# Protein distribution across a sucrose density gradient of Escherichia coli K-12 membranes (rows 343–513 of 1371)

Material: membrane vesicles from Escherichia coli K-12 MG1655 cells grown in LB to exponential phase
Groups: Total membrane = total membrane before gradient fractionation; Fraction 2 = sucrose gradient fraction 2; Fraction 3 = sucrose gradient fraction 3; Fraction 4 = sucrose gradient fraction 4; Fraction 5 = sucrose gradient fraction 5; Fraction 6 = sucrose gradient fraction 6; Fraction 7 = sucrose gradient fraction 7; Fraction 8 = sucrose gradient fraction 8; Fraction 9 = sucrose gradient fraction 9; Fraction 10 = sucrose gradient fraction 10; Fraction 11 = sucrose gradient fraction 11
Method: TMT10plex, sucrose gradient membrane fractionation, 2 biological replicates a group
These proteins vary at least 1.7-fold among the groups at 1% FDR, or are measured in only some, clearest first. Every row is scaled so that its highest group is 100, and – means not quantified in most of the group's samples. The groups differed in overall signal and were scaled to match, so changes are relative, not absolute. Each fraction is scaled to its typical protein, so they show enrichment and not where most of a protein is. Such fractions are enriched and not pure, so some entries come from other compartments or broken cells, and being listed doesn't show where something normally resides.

| gene | Total membrane | Fraction 2 | Fraction 3 | Fraction 4 | Fraction 5 | Fraction 6 | Fraction 7 | Fraction 8 | Fraction 9 | Fraction 10 | Fraction 11 |
| --- | --- | --- | --- | --- | --- | --- | --- | --- | --- | --- | --- |
| ghxP | 54 | 62 | 82 | 100 | 77 | 65 | 51 | 30 | 29 | 37 | 46 |
| plaP | 60 | 53 | 79 | 100 | 78 | 59 | 49 | 32 | 30 | 37 | 37 |
| dctA | 51 | 67 | 92 | 100 | 76 | 57 | 48 | 31 | 28 | 38 | 38 |
| queC | 54 | 25 | 22 | 35 | 38 | 38 | 57 | 100 | 67 | 49 | 61 |
| dcd | 56 | 33 | 29 | 39 | 39 | 49 | 65 | 100 | 98 | 73 | 60 |
| lysO | 44 | 71 | 92 | 100 | 79 | 60 | 46 | 37 | 34 | 50 | 47 |
| napH | 54 | 57 | 84 | 100 | 82 | 58 | 45 | 36 | 33 | 42 | 44 |
| sstT | 37 | 48 | 59 | 100 | 65 | 47 | 35 | 26 | 24 | 31 | 39 |
| sohB | 53 | 70 | 90 | 100 | 84 | 63 | 47 | 30 | 30 | 38 | 38 |
| kbp | 63 | 32 | 19 | 31 | 41 | 55 | 80 | 100 | 85 | 81 | 54 |
| lrp | 48 | 66 | 30 | 33 | 36 | 40 | 47 | 56 | 57 | 59 | 100 |
| tnaA | 60 | 39 | 31 | 34 | 37 | 45 | 68 | 100 | 92 | 68 | 58 |
| mlc | 49 | 88 | 100 | 96 | 74 | 57 | 45 | 30 | 29 | 52 | 38 |
| chaA | 42 | 73 | 87 | 100 | 72 | 52 | 41 | 24 | 20 | 32 | 35 |
| proP | 51 | 74 | 95 | 100 | 77 | 57 | 47 | 31 | 30 | 38 | 37 |
| yhhM | 56 | 58 | 84 | 100 | 78 | 64 | 51 | 34 | 30 | 38 | 38 |
| tdcC | 53 | 68 | 84 | 100 | 80 | 56 | 45 | 35 | 25 | 34 | 37 |
| gntT | 45 | 68 | 92 | 100 | 72 | 56 | 45 | 32 | 31 | 38 | 38 |
| yqjK | 53 | 37 | 55 | 100 | 85 | 48 | 38 | 21 | 18 | 31 | 37 |
| modE | 36 | 100 | 51 | 31 | 30 | 22 | 31 | 34 | 35 | 40 | 60 |
| fimD | 48 | 30 | 32 | 43 | 36 | 52 | 58 | 86 | 96 | 100 | 88 |
| potA | 55 | 66 | 93 | 100 | 79 | 60 | 50 | 35 | 30 | 38 | 38 |
| uvrA | 37 | 100 | 52 | 36 | 33 | 35 | 40 | 49 | 50 | 47 | 53 |
| rsxA | 55 | 51 | 89 | 100 | 80 | 64 | 52 | 35 | 27 | 38 | 41 |
| cadA | 42 | 100 | 50 | 28 | 28 | 30 | 36 | 42 | 41 | 37 | 39 |
| zwf | 62 | 48 | 34 | 40 | 42 | 51 | 76 | 100 | 95 | 75 | 62 |
| lpxK | 52 | 60 | 81 | 100 | 82 | 61 | 46 | 32 | 30 | 42 | 39 |
| murP | 59 | 58 | 85 | 100 | 83 | 65 | 55 | 38 | 32 | 37 | 39 |
| ypfJ | 54 | 53 | 75 | 100 | 82 | 57 | 46 | 33 | 27 | 35 | 39 |
| ftsX | 58 | 50 | 78 | 100 | 88 | 70 | 54 | 35 | 32 | 44 | 42 |
| wbbJ | 49 | 56 | 80 | 100 | 77 | 57 | 42 | 27 | 25 | 35 | 35 |
| sdaB | 63 | 45 | 35 | 45 | 47 | 53 | 76 | 100 | 94 | 67 | 60 |
| yncE | 31 | 100 | 42 | 30 | 28 | 29 | 27 | 29 | 38 | 37 | 44 |
| alaE | 59 | 64 | 88 | 100 | 94 | 68 | 50 | 27 | 23 | 35 | 44 |
| dgcI | 55 | 59 | 89 | 100 | 85 | 64 | 48 | 34 | 31 | 41 | 41 |
| yccS | 51 | 57 | 86 | 100 | 80 | 61 | 45 | 30 | 30 | 47 | 38 |
| ybjX | 52 | 83 | 100 | 100 | 82 | 63 | 48 | 34 | 31 | 38 | 42 |
| yfcJ | 46 | 55 | 80 | 100 | 72 | 53 | 42 | 25 | 23 | 32 | 34 |
| manX | 68 | 69 | 96 | 100 | 83 | 64 | 55 | 37 | 32 | 42 | 42 |
| qseC | 56 | 61 | 87 | 100 | 82 | 67 | 52 | 39 | 33 | 46 | 46 |
| oppC | 55 | 71 | 95 | 100 | 80 | 61 | 54 | 36 | 33 | 44 | 42 |
| purT | 49 | 42 | 39 | 35 | 34 | 38 | 61 | 90 | 100 | 70 | 68 |
| yidC | 62 | 58 | 88 | 100 | 86 | 65 | 52 | 35 | 33 | 43 | 42 |
| yjaH | 51 | 30 | 28 | 47 | 50 | 57 | 67 | 88 | 100 | 95 | 71 |
| rna | 38 | 100 | 51 | 35 | 33 | 32 | 30 | 36 | 37 | 42 | 54 |
| yjhU | 35 | 100 | 50 | 32 | 28 | 27 | 34 | 46 | 48 | 42 | 43 |
| mscL | 56 | 64 | 95 | 100 | 83 | 64 | 52 | 31 | 27 | 38 | 38 |
| rlmF | 40 | 100 | 41 | 31 | 31 | 35 | 41 | 50 | 51 | 53 | 70 |
| yccA | 45 | 53 | 80 | 100 | 81 | 61 | 43 | 23 | 20 | 32 | 24 |
| tonB | 62 | 34 | 39 | 59 | 63 | 68 | 79 | 91 | 100 | 94 | 70 |
| secF | 49 | 64 | 89 | 100 | 77 | 61 | 49 | 35 | 33 | 43 | 42 |
| cycA | 48 | 67 | 100 | 96 | 76 | 56 | 46 | 36 | 33 | 43 | 43 |
| hupA | 41 | 100 | 37 | 16 | 18 | 18 | 17 | 15 | 21 | 21 | 38 |
| pldB | 48 | 93 | 100 | 86 | 60 | 45 | 40 | 32 | 31 | 37 | 45 |
| mrp | 72 | 41 | 32 | 44 | 51 | 59 | 80 | 100 | 97 | 74 | 63 |
| ydgH | 63 | 60 | 33 | 40 | 49 | 64 | 83 | 100 | 92 | 86 | 76 |
| cydC | 54 | 57 | 90 | 100 | 81 | 60 | 47 | 32 | 31 | 39 | 41 |
| yedI | 51 | 73 | 89 | 100 | 78 | 61 | 48 | 34 | 33 | 45 | 42 |
| aceA | 59 | 47 | 35 | 32 | 33 | 39 | 62 | 100 | 100 | 70 | 76 |
| mntH | 53 | 64 | 85 | 100 | 82 | 61 | 48 | 32 | 32 | 40 | 40 |
| fecD | 51 | 64 | 92 | 100 | 88 | 65 | 52 | 37 | 29 | 39 | 47 |
| maeB | 48 | 100 | 44 | 34 | 35 | 40 | 52 | 73 | 77 | 64 | 56 |
| nupC | 50 | 66 | 96 | 100 | 76 | 58 | 48 | 32 | 30 | 36 | 37 |
| gpmA | 55 | 44 | 34 | 41 | 45 | 50 | 56 | 69 | 88 | 85 | 100 |
| nagE | 50 | 56 | 82 | 100 | 73 | 53 | 45 | 34 | 27 | 35 | 39 |
| nanT | 63 | 61 | 91 | 100 | 87 | 70 | 54 | 36 | 34 | 46 | 43 |
| ftsI | 54 | 50 | 81 | 100 | 82 | 63 | 50 | 33 | 30 | 38 | 39 |
| ycjF | 51 | 60 | 91 | 100 | 83 | 64 | 47 | 30 | 28 | 40 | 40 |
| ybjD | 29 | 100 | 47 | 29 | 27 | 27 | 29 | 34 | 41 | 42 | 45 |
| lptG | 58 | 66 | 93 | 100 | 82 | 68 | 57 | 40 | 35 | 46 | 44 |
| waaQ | 47 | 79 | 100 | 100 | 72 | 56 | 43 | 31 | 26 | 36 | 38 |
| kefC | 49 | 66 | 93 | 100 | 75 | 55 | 44 | 35 | 35 | 47 | 42 |
| csrA | 85 | 89 | 35 | 38 | 37 | 43 | 72 | 100 | 99 | 86 | 77 |
| nuoF | 68 | 100 | 71 | 75 | 73 | 57 | 46 | 34 | 28 | 39 | 52 |
| fdnG | 53 | 47 | 78 | 100 | 81 | 63 | 48 | 32 | 29 | 38 | 40 |
| sdaC | 48 | 66 | 90 | 100 | 75 | 60 | 48 | 35 | 33 | 42 | 41 |
| galK | 34 | 22 | 23 | 25 | 27 | 30 | 36 | 50 | 57 | 59 | 100 |
| rsuA | 44 | 100 | 42 | 26 | 25 | 28 | 38 | 57 | 65 | 70 | 81 |
| actP | 51 | 63 | 98 | 100 | 81 | 62 | 51 | 35 | 36 | 46 | 44 |
| mukE | 81 | 56 | 28 | 35 | 44 | 49 | 70 | 99 | 100 | 74 | 79 |
| narG | 54 | 53 | 83 | 100 | 83 | 64 | 47 | 33 | 31 | 40 | 39 |
| mraY | 52 | 57 | 76 | 100 | 77 | 59 | 46 | 30 | 28 | 40 | 36 |
| yfcC | 62 | 64 | 90 | 100 | 85 | 67 | 52 | 35 | 32 | 44 | 41 |
| ybcJ | 62 | 100 | 41 | 27 | 26 | 30 | 47 | 79 | 94 | 88 | 93 |
| speA | 56 | 45 | 35 | 40 | 40 | 50 | 70 | 100 | 96 | 73 | 60 |
| ybiS | 71 | 40 | 37 | 49 | 59 | 65 | 83 | 100 | 99 | 83 | 64 |
| btsS | 59 | 49 | 76 | 100 | 85 | 68 | 55 | 37 | 32 | 43 | 41 |
| dsbB | 53 | 47 | 69 | 100 | 85 | 76 | 51 | 29 | 24 | 31 | 40 |
| gadC | 50 | 75 | 95 | 100 | 77 | 58 | 47 | 32 | 29 | 40 | 38 |
| argG | 66 | 46 | 37 | 45 | 50 | 59 | 78 | 100 | 100 | 75 | 61 |
| ribE | 94 | 37 | 32 | 51 | 61 | 76 | 91 | 100 | 94 | 82 | 78 |
| nanX | 51 | 70 | 85 | 100 | 79 | 61 | 48 | 26 | 24 | 35 | 39 |
| hemG | 66 | 65 | 80 | 100 | 98 | 80 | 59 | 41 | 33 | 47 | 44 |
| yjcE | 44 | 36 | 73 | 100 | 72 | 50 | 37 | 27 | 25 | 33 | 34 |
| wecA | 52 | 64 | 90 | 100 | 80 | 62 | 53 | 36 | 33 | 44 | 53 |
| mpl | 53 | 36 | 43 | 41 | 43 | 55 | 66 | 100 | 93 | 87 | 76 |
| ansA | 63 | 48 | 32 | 43 | 46 | 53 | 70 | 100 | 100 | 66 | 61 |
| csrD | 54 | 57 | 87 | 100 | 81 | 65 | 52 | 35 | 33 | 42 | 42 |
| ynbB | 37 | 84 | 100 | 99 | 66 | 51 | 44 | 24 | 34 | 35 | 39 |
| panF | 56 | 62 | 96 | 100 | 81 | 64 | 55 | 38 | 34 | 43 | 42 |
| lptC | 56 | 60 | 87 | 100 | 75 | 63 | 53 | 32 | 28 | 32 | 37 |
| rng | 39 | 100 | 52 | 34 | 33 | 31 | 37 | 47 | 49 | 55 | 51 |
| srlA | 58 | 57 | 87 | 100 | 89 | 68 | 52 | 32 | 31 | 43 | 41 |
| dgkA | 65 | 57 | 78 | 100 | 94 | 76 | 58 | 32 | 28 | 38 | 40 |
| rluF | 45 | 100 | 50 | 35 | 35 | 39 | 45 | 53 | 58 | 56 | 55 |
| kdpD | 54 | 68 | 89 | 100 | 83 | 64 | 50 | 36 | 35 | 50 | 45 |
| brnQ | 48 | 66 | 82 | 100 | 74 | 56 | 48 | 33 | 30 | 40 | 41 |
| arnC | 43 | 58 | 86 | 100 | 74 | 57 | 38 | 24 | 27 | 37 | 37 |
| dedA | 60 | 68 | 93 | 100 | 82 | 63 | 52 | 35 | 32 | 40 | 42 |
| fdoG | 56 | 53 | 81 | 100 | 82 | 63 | 49 | 32 | 30 | 38 | 39 |
| rplP | 44 | 100 | 47 | 37 | 39 | 41 | 45 | 50 | 53 | 55 | 55 |
| cstA | 53 | 70 | 94 | 100 | 79 | 64 | 53 | 36 | 34 | 43 | 47 |
| ynhG | 75 | 32 | 13 | 39 | 46 | 61 | 82 | 99 | 100 | 88 | 71 |
| frdC | 81 | 58 | 72 | 87 | 100 | 73 | 57 | 36 | 29 | 43 | 47 |
| ftsN | 56 | 58 | 82 | 100 | 83 | 64 | 49 | 35 | 32 | 42 | 43 |
| lasT | 51 | 34 | 31 | 39 | 42 | 61 | 72 | 81 | 100 | 77 | 63 |
| lpxH | 54 | 84 | 100 | 93 | 69 | 58 | 48 | 37 | 33 | 41 | 45 |
| cvrA | 48 | 57 | 76 | 100 | 79 | 60 | 43 | 35 | 27 | 36 | 45 |
| lpxP | 44 | 74 | 93 | 100 | 71 | 49 | 41 | 31 | 28 | 44 | 37 |
| potC | 57 | 67 | 85 | 100 | 82 | 67 | 55 | 36 | 29 | 38 | 40 |
| dppF | 54 | 65 | 77 | 100 | 81 | 60 | 50 | 39 | 35 | 42 | 46 |
| sbmA | 53 | 68 | 84 | 100 | 81 | 61 | 52 | 36 | 34 | 43 | 43 |
| fetB | 55 | 60 | 93 | 100 | 81 | 63 | 51 | 34 | 34 | 46 | 46 |
| hemX | 84 | 44 | 55 | 93 | 100 | 73 | 53 | 33 | 32 | 39 | 45 |
| gpmB | 62 | 50 | 37 | 42 | 45 | 54 | 76 | 100 | 95 | 74 | 70 |
| metI | 59 | 63 | 88 | 100 | 88 | 65 | 50 | 33 | 30 | 45 | 45 |
| yegH | 56 | 64 | 92 | 100 | 82 | 64 | 47 | 37 | 33 | 43 | 44 |
| metN | 56 | 60 | 86 | 100 | 79 | 64 | 50 | 35 | 30 | 36 | 41 |
| ytfB | 73 | 43 | 64 | 97 | 100 | 77 | 59 | 34 | 33 | 39 | 40 |
| narK | 42 | 76 | 77 | 100 | 73 | 53 | 40 | 26 | 27 | 37 | 36 |
| ybdG | 50 | 54 | 79 | 100 | 79 | 57 | 42 | 29 | 27 | 37 | 40 |
| yegT | 44 | 64 | 92 | 100 | 76 | 60 | 46 | 29 | 27 | 36 | 54 |
| mdoC | 45 | 70 | 96 | 100 | 71 | 58 | 44 | 30 | 28 | 37 | 39 |
| rpmF | 53 | 27 | 36 | 51 | 48 | 51 | 60 | 79 | 87 | 100 | 90 |
| sdaA | 60 | 46 | 36 | 42 | 44 | 52 | 77 | 100 | 99 | 71 | 68 |
| rstB | 56 | 61 | 88 | 100 | 87 | 66 | 50 | 36 | 35 | 44 | 43 |
| zntB | 57 | 63 | 88 | 100 | 81 | 63 | 47 | 38 | 30 | 39 | 51 |
| manY | 54 | 65 | 97 | 100 | 76 | 58 | 51 | 35 | 29 | 46 | 42 |
| yejK | 64 | 37 | 36 | 45 | 48 | 57 | 76 | 100 | 96 | 75 | 53 |
| clsC | 55 | 73 | 98 | 100 | 85 | 64 | 46 | 35 | 35 | 45 | 52 |
| waaL | 52 | 65 | 93 | 100 | 81 | 62 | 55 | 41 | 37 | 48 | 44 |
| groES | 87 | 29 | 31 | 63 | 68 | 77 | 84 | 96 | 97 | 100 | 99 |
| lpxL | 43 | 54 | 75 | 100 | 73 | 52 | 37 | 30 | 24 | 32 | 40 |
| ptsI | 68 | 41 | 36 | 39 | 46 | 57 | 75 | 100 | 91 | 73 | 71 |
| glnQ | 59 | 64 | 91 | 100 | 89 | 70 | 57 | 42 | 38 | 44 | 50 |
| lptB | 51 | 68 | 92 | 100 | 79 | 59 | 45 | 32 | 28 | 35 | 39 |
| narX | 50 | 63 | 91 | 100 | 75 | 59 | 47 | 33 | 32 | 40 | 38 |
| etk | 57 | 64 | 88 | 100 | 81 | 62 | 50 | 35 | 35 | 42 | 48 |
| glmS | 55 | 50 | 38 | 38 | 39 | 47 | 68 | 96 | 100 | 76 | 64 |
| lolD | 64 | 70 | 87 | 100 | 90 | 71 | 57 | 39 | 34 | 45 | 45 |
| dmsA | 56 | 72 | 91 | 100 | 79 | 65 | 52 | 36 | 35 | 43 | 44 |
| cmoM | 52 | 100 | 38 | 34 | 41 | 47 | 56 | 76 | 73 | 66 | 68 |
| artQ | 61 | 50 | 82 | 100 | 82 | 64 | 54 | 31 | 30 | 42 | 41 |
| zraS | 56 | 61 | 93 | 100 | 80 | 66 | 50 | 35 | 41 | 47 | 46 |
| crp | 58 | 91 | 44 | 36 | 40 | 46 | 56 | 74 | 77 | 75 | 100 |
| yibN | 60 | 51 | 71 | 100 | 80 | 68 | 50 | 35 | 29 | 39 | 36 |
| ddlA | 64 | 36 | 32 | 41 | 45 | 56 | 70 | 96 | 100 | 72 | 79 |
| tolA | 63 | 55 | 76 | 100 | 93 | 76 | 56 | 34 | 30 | 41 | 50 |
| ybhM | 50 | 67 | 87 | 100 | 87 | 64 | 49 | 30 | 32 | 60 | 44 |
| mdoB | 56 | 65 | 91 | 100 | 80 | 64 | 55 | 39 | 36 | 41 | 42 |
| yeiR | 60 | 36 | 35 | 38 | 44 | 51 | 66 | 96 | 100 | 74 | 64 |
| glsA2 | 61 | 35 | 27 | 41 | 43 | 46 | 64 | 100 | 95 | 73 | 58 |
| aroG | 56 | 48 | 37 | 44 | 44 | 53 | 69 | 100 | 92 | 74 | 68 |
| pepB | 59 | 58 | 37 | 38 | 40 | 48 | 69 | 100 | 95 | 81 | 68 |
| mlaF | 62 | 60 | 87 | 100 | 85 | 64 | 51 | 37 | 38 | 46 | 51 |
| yjjP | 51 | 64 | 100 | 97 | 81 | 59 | 41 | 35 | 31 | 44 | 43 |
| gatC | 46 | 56 | 82 | 100 | 74 | 57 | 44 | 41 | 30 | 38 | 49 |
| baeS | 55 | 58 | 86 | 100 | 84 | 66 | 53 | 36 | 36 | 44 | 47 |
| pdeK | 56 | 42 | 81 | 100 | 81 | 63 | 50 | 34 | 32 | 42 | 38 |
| sgcC | 48 | 58 | 87 | 100 | 78 | 57 | 47 | 29 | 26 | 45 | 43 |
| ppiD | 84 | 66 | 89 | 100 | 97 | 66 | 48 | 33 | 33 | 37 | 40 |